Cell-associated polar metabolites of axenic Phaeodactylum tricornutum over a 12-day growth curve (HILIC negative mode)

Cell pellets were collected from axenic cultures of the diatom Phaeodactylum tricornutum at 0, 3, 6, 9 and 12 days after inoculation. They were freeze-dried and ground, and their metabolites were extracted by solid-phase extraction. Compounds were identified by negative-mode HILIC LC-MS/MS against authentic standards. These cell-associated compounds complement the measurements of what the cells release into the medium.

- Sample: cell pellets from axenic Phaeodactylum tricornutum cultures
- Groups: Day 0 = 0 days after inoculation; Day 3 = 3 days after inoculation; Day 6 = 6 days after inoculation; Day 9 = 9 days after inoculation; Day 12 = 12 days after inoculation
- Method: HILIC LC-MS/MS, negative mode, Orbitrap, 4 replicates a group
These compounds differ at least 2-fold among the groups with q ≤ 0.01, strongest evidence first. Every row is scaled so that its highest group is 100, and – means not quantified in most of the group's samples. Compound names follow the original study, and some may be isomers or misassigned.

Phenylalanine: Day 0 = <1, Day 3 = 4, Day 6 = 43, Day 9 = 100, Day 12 = 58; Adenine: Day 0 = <1, Day 3 = <1, Day 6 = 5, Day 9 = 100, Day 12 = 61; Inosine: Day 0 = <1, Day 3 = <1, Day 6 = 100, Day 9 = 44, Day 12 = 19; Indole-3-pyruvic acid: Day 0 = <1, Day 3 = <1, Day 6 = 1, Day 9 = 20, Day 12 = 100; Hypoxanthine: Day 0 = <1, Day 3 = 1, Day 6 = 23, Day 9 = 100, Day 12 = 18; Indole-3-acetic acid: Day 0 = 2, Day 3 = 1, Day 6 = 2, Day 9 = 26, Day 12 = 100; 4-Hydroxy-2-quinolinecarboxylic acid: Day 0 = 3, Day 3 = 5, Day 6 = 8, Day 9 = 25, Day 12 = 100; 2-Oxovaleric acid: Day 0 = 3, Day 3 = 3, Day 6 = 6, Day 9 = 59, Day 12 = 100; Lumichrome: Day 0 = 5, Day 3 = 13, Day 6 = 27, Day 9 = 66, Day 12 = 100; N-Methylglutamic acid: Day 0 = 4, Day 3 = 4, Day 6 = 13, Day 9 = 100, Day 12 = 14; Salicylic acid: Day 0 = 2, Day 3 = 2, Day 6 = 36, Day 9 = 100, Day 12 = 85; Leucine or Norleucine: Day 0 = 3, Day 3 = 12, Day 6 = 80, Day 9 = 100, Day 12 = 83; 2-Hydroxyphenylacetic acid: Day 0 = 12, Day 3 = 17, Day 6 = 29, Day 9 = 50, Day 12 = 100; Tyrosine: Day 0 = 7, Day 3 = 9, Day 6 = 28, Day 9 = 49, Day 12 = 100; Proline: Day 0 = 7, Day 3 = 21, Day 6 = 98, Day 9 = 63, Day 12 = 100; Glutamic acid: Day 0 = 4, Day 3 = 6, Day 6 = 13, Day 9 = 13, Day 12 = 100; Pantothenic acid: Day 0 = 13, Day 3 = 23, Day 6 = 100, Day 9 = 55, Day 12 = 39; 4-Hydroxybenzoic acid: Day 0 = 13, Day 3 = 27, Day 6 = 38, Day 9 = 61, Day 12 = 100; Dethiobiotin: Day 0 = 15, Day 3 = 31, Day 6 = 100, Day 9 = 33, Day 12 = 29; 4-Pyridoxic acid: Day 0 = 20, Day 3 = 25, Day 6 = 42, Day 9 = 36, Day 12 = 100; N-Acetylhexosamine: Day 0 = 18, Day 3 = 17, Day 6 = 45, Day 9 = 100, Day 12 = 51; 5-Hydroxyindoleacetic acid: Day 0 = 20, Day 3 = 29, Day 6 = 100, Day 9 = 92, Day 12 = 47.

The purine intermediates peak in sequence: inosine is highest at day 6, while hypoxanthine and adenine are highest at day 9, and all three fall by day 12. Indole-3-acetic acid, indole-3-pyruvic acid and glutamic acid are instead concentrated at day 12. Whole pellets were taken from cultures that were still growing, so overall increases partly reflect more cells.